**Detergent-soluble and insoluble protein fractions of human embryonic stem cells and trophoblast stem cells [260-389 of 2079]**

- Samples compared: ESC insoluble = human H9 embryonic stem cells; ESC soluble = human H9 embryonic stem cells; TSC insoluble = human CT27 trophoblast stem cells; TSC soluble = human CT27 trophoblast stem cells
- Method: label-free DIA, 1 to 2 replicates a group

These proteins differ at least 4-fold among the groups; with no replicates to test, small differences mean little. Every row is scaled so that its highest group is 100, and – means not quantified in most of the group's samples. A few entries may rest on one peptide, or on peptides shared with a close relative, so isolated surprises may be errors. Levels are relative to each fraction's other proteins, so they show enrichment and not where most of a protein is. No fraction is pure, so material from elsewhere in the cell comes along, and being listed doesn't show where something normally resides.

- TJP1 Tight junction protein 1; ESC insoluble = 48, ESC soluble = 7, TSC insoluble = 100, TSC soluble = 20
- ATP5PD ATP synthase peripheral stalk subunit d, mitochondrial; ESC insoluble = 22, ESC soluble = 46, TSC insoluble = 16, TSC soluble = 100
- RAB10 Ras-related protein Rab-10; ESC insoluble = 19, ESC soluble = 46, TSC insoluble = 25, TSC soluble = 100
- LAMB1 Laminin subunit beta-1; ESC insoluble = 100, ESC soluble = 4, TSC insoluble = 99, TSC soluble = 82
- RACK1 Small ribosomal subunit protein RACK1; ESC insoluble = 12, ESC soluble = 100, TSC insoluble = 5, TSC soluble = 58
- SSRP1 FACT complex subunit SSRP1; ESC insoluble = 100, ESC soluble = 7, TSC insoluble = 64, TSC soluble = 4
- SALL4 Sal-like protein 4; ESC insoluble = 100, ESC soluble = 8, TSC insoluble = 24, TSC soluble = 5
- RSL1D1 Ribosomal L1 domain-containing protein 1; ESC insoluble = 86, ESC soluble = 33, TSC insoluble = 100, TSC soluble = 18
- PRDX3 Thioredoxin-dependent peroxide reductase, mitochondrial; ESC insoluble = 12, ESC soluble = 80, TSC insoluble = 19, TSC soluble = 100
- LAMP2 Lysosome-associated membrane glycoprotein 2; ESC insoluble = 2, ESC soluble = 41, TSC insoluble = 8, TSC soluble = 100
- SPTLC1 Serine palmitoyltransferase 1; ESC insoluble = 10, ESC soluble = 22, TSC insoluble = 25, TSC soluble = 100
- NUP35 Nucleoporin NUP35; ESC insoluble = 76, ESC soluble = 11, TSC insoluble = 100, TSC soluble = 17
- TOR1AIP1 Torsin-1A-interacting protein 1; ESC insoluble = 11, ESC soluble = 6, TSC insoluble = 100, TSC soluble = 24
- SNRNP200 U5 small nuclear ribonucleoprotein 200 kDa helicase; ESC insoluble = 74, ESC soluble = 18, TSC insoluble = 100, TSC soluble = 28
- SFXN1 Sideroflexin-1; ESC insoluble = 8, ESC soluble = 24, TSC insoluble = 43, TSC soluble = 100
- TAGLN2 Transgelin-2; ESC insoluble = 8, ESC soluble = 22, TSC insoluble = 37, TSC soluble = 100
- SMARCA5 SWI/SNF-related matrix-associated actin-dependent regulator of chromatin subfamily A member 5; ESC insoluble = 100, ESC soluble = 13, TSC insoluble = 73, TSC soluble = 6
- MAK16 Protein MAK16 homolog; ESC insoluble = 67, ESC soluble = 8, TSC insoluble = 100, TSC soluble = 7
- RSL24D1 Probable ribosome biogenesis protein RLP24; ESC insoluble = 77, ESC soluble = 4, TSC insoluble = 100, TSC soluble = 3
- MSN Moesin; ESC insoluble = 24, ESC soluble = 96, TSC insoluble = 24, TSC soluble = 100
- PALM2AKAP2 PALM2-AKAP2 fusion protein; ESC insoluble = 21, ESC soluble = 4, TSC insoluble = 100, TSC soluble = 40
- PRDX5 Peroxiredoxin-5, mitochondrial; ESC insoluble = 26, ESC soluble = 49, TSC insoluble = 21, TSC soluble = 100
- NME2 Nucleoside diphosphate kinase B; ESC insoluble = 12, ESC soluble = 100, TSC insoluble = 6, TSC soluble = 25
- MARCKS Myristoylated alanine-rich C-kinase substrate; ESC insoluble = 13, ESC soluble = 100, TSC insoluble = 2, TSC soluble = 7
- UQCRH Cytochrome b-c1 complex subunit 6, mitochondrial; ESC insoluble = 23, ESC soluble = 30, TSC insoluble = 100, TSC soluble = 72
- CCT2 T-complex protein 1 subunit beta; ESC insoluble = 49, ESC soluble = 100, TSC insoluble = 23, TSC soluble = 64
- DSG3 Desmoglein-3; ESC insoluble = –, ESC soluble = –, TSC insoluble = 100, TSC soluble = 25
- ATP6V1B2 V-type proton ATPase subunit B, brain isoform; ESC insoluble = 13, ESC soluble = 18, TSC insoluble = 100, TSC soluble = 37
- YWHAG 14-3-3 protein gamma; ESC insoluble = 22, ESC soluble = 100, TSC insoluble = 16, TSC soluble = 58
- TXN Thioredoxin; ESC insoluble = 70, ESC soluble = 100, TSC insoluble = 18, TSC soluble = 18
- UBTF Nucleolar transcription factor 1; ESC insoluble = 100, ESC soluble = 5, TSC insoluble = 40, TSC soluble = 4
- SEC61B Protein transport protein Sec61 subunit beta; ESC insoluble = 24, ESC soluble = 50, TSC insoluble = 36, TSC soluble = 100
- AP2M1 AP-2 complex subunit mu; ESC insoluble = 22, ESC soluble = 20, TSC insoluble = 100, TSC soluble = 17
- FABP5 Fatty acid-binding protein 5; ESC insoluble = 9, ESC soluble = 100, TSC insoluble = 9, TSC soluble = 66
- NASP Nuclear autoantigenic sperm protein; ESC insoluble = 39, ESC soluble = 100, TSC insoluble = 7, TSC soluble = 30
- DNTTIP2 Deoxynucleotidyltransferase terminal-interacting protein 2; ESC insoluble = 94, ESC soluble = 5, TSC insoluble = 100, TSC soluble = 12
- RRP9 U3 small nucleolar RNA-interacting protein 2; ESC insoluble = 78, ESC soluble = 5, TSC insoluble = 100, TSC soluble = 13
- TMED9 Transmembrane emp24 domain-containing protein 9; ESC insoluble = 20, ESC soluble = 57, TSC insoluble = 32, TSC soluble = 100
- PPIG Peptidyl-prolyl cis-trans isomerase G; ESC insoluble = 92, ESC soluble = 9, TSC insoluble = 100, TSC soluble = 9
- ATP5PO ATP synthase peripheral stalk subunit OSCP, mitochondrial; ESC insoluble = 24, ESC soluble = 61, TSC insoluble = 20, TSC soluble = 100
- PHGDH D-3-phosphoglycerate dehydrogenase; ESC insoluble = 75, ESC soluble = 100, TSC insoluble = 15, TSC soluble = 36
- GOT2 Aspartate aminotransferase, mitochondrial; ESC insoluble = 9, ESC soluble = 62, TSC insoluble = 18, TSC soluble = 100
- CYCS Cytochrome c; ESC insoluble = 7, ESC soluble = 42, TSC insoluble = 30, TSC soluble = 100
- INCENP Inner centromere protein; ESC insoluble = 100, ESC soluble = 5, TSC insoluble = 49, TSC soluble = 5
- IDH1 Isocitrate dehydrogenase [NADP] cytoplasmic; ESC insoluble = 29, ESC soluble = 100, TSC insoluble = 7, TSC soluble = 29
- TJP2 Tight junction protein 2; ESC insoluble = 64, ESC soluble = 21, TSC insoluble = 100, TSC soluble = 55
- DNAJB6 DnaJ homolog subfamily B member 6; ESC insoluble = 100, ESC soluble = 24, TSC insoluble = 58, TSC soluble = 10
- PPL Periplakin; ESC insoluble = 5, ESC soluble = 5, TSC insoluble = 100, TSC soluble = 19
- RPS21 Small ribosomal subunit protein eS21; ESC insoluble = 29, ESC soluble = 98, TSC insoluble = 17, TSC soluble = 100
- MYO1D Unconventional myosin-Id; ESC insoluble = 4, ESC soluble = <1, TSC insoluble = 100, TSC soluble = 14
- MKI67 Proliferation marker protein Ki-67; ESC insoluble = 100, ESC soluble = 14, TSC insoluble = 37, TSC soluble = 19
- RRBP1 Ribosome-binding protein 1; ESC insoluble = 19, ESC soluble = 36, TSC insoluble = 39, TSC soluble = 100
- STS Steryl-sulfatase; ESC insoluble = –, ESC soluble = –, TSC insoluble = 24, TSC soluble = 100
- PGD 6-phosphogluconate dehydrogenase, decarboxylating; ESC insoluble = 85, ESC soluble = 100, TSC insoluble = 17, TSC soluble = 27
- XPNPEP3 Xaa-Pro aminopeptidase 3; ESC insoluble = –, ESC soluble = 100, TSC insoluble = 2, TSC soluble = 17
- DCAF13 DDB1- and CUL4-associated factor 13; ESC insoluble = 83, ESC soluble = 4, TSC insoluble = 100, TSC soluble = 7
- CTNNA2 Catenin alpha-2; ESC insoluble = 17, ESC soluble = 18, TSC insoluble = 91, TSC soluble = 100
- WDR81 WD repeat-containing protein 81; ESC insoluble = 1, ESC soluble = 1, TSC insoluble = 100, TSC soluble = 2
- LAD1 Ladinin-1; ESC insoluble = 23, ESC soluble = 6, TSC insoluble = 100, TSC soluble = 19
- RANBP1 Ran-specific GTPase-activating protein; ESC insoluble = 56, ESC soluble = 100, TSC insoluble = 12, TSC soluble = 36
- EIF4A2 Eukaryotic initiation factor 4A-II; ESC insoluble = 38, ESC soluble = 100, TSC insoluble = 8, TSC soluble = 45
- EBNA1BP2 Probable rRNA-processing protein EBP2; ESC insoluble = 79, ESC soluble = 20, TSC insoluble = 100, TSC soluble = 33
- PEBP1 Phosphatidylethanolamine-binding protein 1; ESC insoluble = 10, ESC soluble = 100, TSC insoluble = 5, TSC soluble = 42
- CCT4 T-complex protein 1 subunit delta; ESC insoluble = 32, ESC soluble = 100, TSC insoluble = 13, TSC soluble = 55
- NACA Nascent polypeptide-associated complex subunit alpha, muscle-specific form; ESC insoluble = 28, ESC soluble = 100, TSC insoluble = 22, TSC soluble = 68
- UBA1 Ubiquitin-like modifier-activating enzyme 1; ESC insoluble = 48, ESC soluble = 100, TSC insoluble = 14, TSC soluble = 51
- NOL7 U3 small nucleolar RNA-associated protein NOL7; ESC insoluble = 68, ESC soluble = 5, TSC insoluble = 100, TSC soluble = 8
- ARL6IP5 PRA1 family protein 3; ESC insoluble = 2, ESC soluble = 13, TSC insoluble = 11, TSC soluble = 100
- PARK7 Parkinson disease protein 7; ESC insoluble = 23, ESC soluble = 100, TSC insoluble = 12, TSC soluble = 54
- H2AC21 Histone H2A type 2-B; ESC insoluble = 100, ESC soluble = 1, TSC insoluble = 95, TSC soluble = 4
- WDR46 WD repeat-containing protein 46; ESC insoluble = 78, ESC soluble = –, TSC insoluble = 100, TSC soluble = 2
- PRDX6 Peroxiredoxin-6; ESC insoluble = 66, ESC soluble = 100, TSC insoluble = 15, TSC soluble = 40
- GTPBP4 GTP-binding protein 4; ESC insoluble = 86, ESC soluble = 10, TSC insoluble = 100, TSC soluble = 7
- LAS1L Ribosomal biogenesis protein LAS1L; ESC insoluble = 54, ESC soluble = 14, TSC insoluble = 100, TSC soluble = 4
- SLC7A5 Large neutral amino acids transporter small subunit 1; ESC insoluble = 3, ESC soluble = 19, TSC insoluble = 19, TSC soluble = 100
- YWHAQ 14-3-3 protein theta; ESC insoluble = 23, ESC soluble = 100, TSC insoluble = 9, TSC soluble = 48
- SLTM SAFB-like transcription modulator; ESC insoluble = 76, ESC soluble = 10, TSC insoluble = 100, TSC soluble = 12
- UBE2N Ubiquitin-conjugating enzyme E2 N; ESC insoluble = 19, ESC soluble = 100, TSC insoluble = 12, TSC soluble = 36
- VAPA Vesicle-associated membrane protein-associated protein A; ESC insoluble = 22, ESC soluble = 23, TSC insoluble = 69, TSC soluble = 100
- UQCRC1 Cytochrome b-c1 complex subunit 1, mitochondrial; ESC insoluble = 19, ESC soluble = 49, TSC insoluble = 75, TSC soluble = 100
- EFHD1 EF-hand domain-containing protein D1; ESC insoluble = 2, ESC soluble = –, TSC insoluble = 100, TSC soluble = 7
- IQGAP1 Ras GTPase-activating-like protein IQGAP1; ESC insoluble = 13, ESC soluble = 19, TSC insoluble = 68, TSC soluble = 100
- VAMP8 Vesicle-associated membrane protein 8; ESC insoluble = 2, ESC soluble = 8, TSC insoluble = 16, TSC soluble = 100
- HMGB2 High mobility group protein B2; ESC insoluble = 92, ESC soluble = 100, TSC insoluble = 51, TSC soluble = 23
- DHCR7 7-dehydrocholesterol reductase; ESC insoluble = 15, ESC soluble = 39, TSC insoluble = 24, TSC soluble = 100
- CSE1L Exportin-2; ESC insoluble = 78, ESC soluble = 100, TSC insoluble = 18, TSC soluble = 71
- GDI2 Rab GDP dissociation inhibitor beta; ESC insoluble = 23, ESC soluble = 100, TSC insoluble = 10, TSC soluble = 24
- SSR3 Translocon-associated protein subunit gamma; ESC insoluble = 13, ESC soluble = 36, TSC insoluble = 35, TSC soluble = 100
- HYOU1 Hypoxia up-regulated protein 1; ESC insoluble = 42, ESC soluble = 71, TSC insoluble = 19, TSC soluble = 100
- CD9 CD9 antigen; ESC insoluble = –, ESC soluble = 24, TSC insoluble = 21, TSC soluble = 100
- HSD17B10 3-hydroxyacyl-CoA dehydrogenase type-2; ESC insoluble = 17, ESC soluble = 44, TSC insoluble = 26, TSC soluble = 100
- RPL18A Large ribosomal subunit protein eL20; ESC insoluble = 19, ESC soluble = 100, TSC insoluble = 6, TSC soluble = 38
- NUP153 Nuclear pore complex protein Nup153; ESC insoluble = 54, ESC soluble = 12, TSC insoluble = 100, TSC soluble = 33
- VAPB Vesicle-associated membrane protein-associated protein B/C; ESC insoluble = 26, ESC soluble = 24, TSC insoluble = 64, TSC soluble = 100
- PELP1 Proline-, glutamic acid- and leucine-rich protein 1; ESC insoluble = 59, ESC soluble = 13, TSC insoluble = 100, TSC soluble = 7
- MPHOSPH10 U3 small nucleolar ribonucleoprotein protein MPP10; ESC insoluble = 70, ESC soluble = 3, TSC insoluble = 100, TSC soluble = 16
- CTSC Dipeptidyl peptidase 1; ESC insoluble = 16, ESC soluble = 100, TSC insoluble = 9, TSC soluble = 24
- ATAD3B ATPase family AAA domain-containing protein 3B; ESC insoluble = 22, ESC soluble = 23, TSC insoluble = 100, TSC soluble = 80
- CCT7 T-complex protein 1 subunit eta; ESC insoluble = 35, ESC soluble = 100, TSC insoluble = 13, TSC soluble = 48
- SMU1 WD40 repeat-containing protein SMU1; ESC insoluble = 100, ESC soluble = 11, TSC insoluble = 90, TSC soluble = 8
- LAMA1 Laminin subunit alpha-1; ESC insoluble = 42, ESC soluble = 3, TSC insoluble = 100, TSC soluble = 40
- VCL Vinculin; ESC insoluble = 32, ESC soluble = 100, TSC insoluble = 11, TSC soluble = 43
- UQCRC2 Cytochrome b-c1 complex subunit 2, mitochondrial; ESC insoluble = 23, ESC soluble = 69, TSC insoluble = 70, TSC soluble = 100
- PLGRKT Plasminogen receptor (KT); ESC insoluble = 7, ESC soluble = 5, TSC insoluble = 100, TSC soluble = 15
- IFITM3 Interferon-induced transmembrane protein 3; ESC insoluble = 4, ESC soluble = 100, TSC insoluble = 1, TSC soluble = 15
- THOC1 THO complex subunit 1; ESC insoluble = 49, ESC soluble = 9, TSC insoluble = 100, TSC soluble = 12
- CCT6A T-complex protein 1 subunit zeta; ESC insoluble = 54, ESC soluble = 100, TSC insoluble = 13, TSC soluble = 62
- SLC1A3 Excitatory amino acid transporter 1; ESC insoluble = –, ESC soluble = <1, TSC insoluble = 14, TSC soluble = 100
- CD59 CD59 glycoprotein; ESC insoluble = 9, ESC soluble = 10, TSC insoluble = 100, TSC soluble = 51
- TBCA Tubulin-specific chaperone A; ESC insoluble = 34, ESC soluble = 100, TSC insoluble = 15, TSC soluble = 50
- TOMM22 Mitochondrial import receptor subunit TOM22 homolog; ESC insoluble = 21, ESC soluble = 51, TSC insoluble = 100, TSC soluble = 56
- SMARCC1 SWI/SNF complex subunit SMARCC1; ESC insoluble = 100, ESC soluble = 41, TSC insoluble = 96, TSC soluble = 24
- CCT6B T-complex protein 1 subunit zeta-2; ESC insoluble = 39, ESC soluble = 100, TSC insoluble = 13, TSC soluble = –
- LAMP1 Lysosome-associated membrane glycoprotein 1; ESC insoluble = 8, ESC soluble = 72, TSC insoluble = 11, TSC soluble = 100
- CCDC124 Coiled-coil domain-containing protein 124; ESC insoluble = 61, ESC soluble = 24, TSC insoluble = 100, TSC soluble = 31
- RAB2A Ras-related protein Rab-2A; ESC insoluble = 7, ESC soluble = 33, TSC insoluble = 16, TSC soluble = 100
- DDX18 ATP-dependent RNA helicase DDX18; ESC insoluble = 100, ESC soluble = 21, TSC insoluble = 100, TSC soluble = 18
- EEF1D Elongation factor 1-delta; ESC insoluble = 23, ESC soluble = 90, TSC insoluble = 17, TSC soluble = 100
- BCLAF1 Bcl-2-associated transcription factor 1; ESC insoluble = 100, ESC soluble = 16, TSC insoluble = 56, TSC soluble = 27
- CYB5A Cytochrome b5; ESC insoluble = 9, ESC soluble = 39, TSC insoluble = 13, TSC soluble = 100
- CDC5L Cell division cycle 5-like protein; ESC insoluble = 67, ESC soluble = 14, TSC insoluble = 100, TSC soluble = 29
- NOL9 Polynucleotide 5'-hydroxyl-kinase NOL9; ESC insoluble = 47, ESC soluble = 29, TSC insoluble = 100, TSC soluble = 16
- ARID3B AT-rich interactive domain-containing protein 3B; ESC insoluble = 100, ESC soluble = 19, TSC insoluble = 18, TSC soluble = 14
- MYO6 Unconventional myosin-VI; ESC insoluble = 15, ESC soluble = 2, TSC insoluble = 100, TSC soluble = 9
- NOC3L Nucleolar complex protein 3 homolog; ESC insoluble = 46, ESC soluble = 22, TSC insoluble = 100, TSC soluble = 14
- SNW1 SNW domain-containing protein 1; ESC insoluble = 80, ESC soluble = 8, TSC insoluble = 100, TSC soluble = 13
- CAPZA2 F-actin-capping protein subunit alpha-2; ESC insoluble = 52, ESC soluble = 20, TSC insoluble = 100, TSC soluble = 16
- MDC1 Mediator of DNA damage checkpoint protein 1; ESC insoluble = 41, ESC soluble = 8, TSC insoluble = 100, TSC soluble = 44
- ANP32A Acidic leucine-rich nuclear phosphoprotein 32 family member A; ESC insoluble = 30, ESC soluble = 100, TSC insoluble = 24, TSC soluble = 38
- PQBP1 Polyglutamine-binding protein 1; ESC insoluble = 100, ESC soluble = 22, TSC insoluble = 68, TSC soluble = 15